Central carbon and nucleotide metabolites in heads of Drosophila melanogaster on normal or high-sugar diet, fasted or refed

Adult fruit flies were kept for 10 days on a normal diet or a high-sugar diet containing 30% sucrose. Flies from each diet were then either fasted for 24 hours or refed for 3 hours on 400 mM glucose. Flies were flash frozen, and heads were separated from bodies with a sieve and placed on dry ice within about a minute. Targeted mass spectrometry then measured a panel of glycolytic, pentose phosphate, citric acid cycle and nucleotide cofactor metabolites.

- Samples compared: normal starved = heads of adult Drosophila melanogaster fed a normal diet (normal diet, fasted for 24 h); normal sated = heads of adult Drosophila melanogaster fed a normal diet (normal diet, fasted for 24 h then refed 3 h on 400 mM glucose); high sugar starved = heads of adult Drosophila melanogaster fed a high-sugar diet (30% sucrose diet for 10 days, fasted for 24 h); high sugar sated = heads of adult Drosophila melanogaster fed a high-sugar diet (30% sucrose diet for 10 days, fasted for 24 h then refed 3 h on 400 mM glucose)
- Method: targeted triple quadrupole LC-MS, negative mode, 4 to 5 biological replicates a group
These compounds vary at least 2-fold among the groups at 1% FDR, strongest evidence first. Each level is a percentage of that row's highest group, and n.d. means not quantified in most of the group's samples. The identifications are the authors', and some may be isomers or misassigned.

compound	normal starved	normal sated	high sugar starved	high sugar sated
2-Phosphoglyceric acid or 3-Phosphoglyceric acid	24	13	18	100
Malic acid	11	30	17	100
Glucose 6-phosphate or Fructose 6-phosphate	31	16	14	100
Citric acid or Isocitric acid	20	46	66	100
Ribose 5-phosphate or Xylulose 5-phosphate	44	34	29	100
Erythrose 4-phosphate	98	53	32	100
Sedoheptulose 7-phosphate	34	35	35	100
GTP	44	51	100	47

Most of the varying metabolites are highest in refed heads from flies on the high-sugar diet. These include glycolytic intermediates (glucose/fructose 6-phosphate, 2/3-phosphoglycerate), pentose phosphate intermediates (ribose/xylulose 5-phosphate, sedoheptulose 7-phosphate) and the citric acid cycle acids malate and citrate/isocitrate. GTP instead peaks in fasted heads from high-sugar flies. Several entries are isomer pairs that the method did not separate.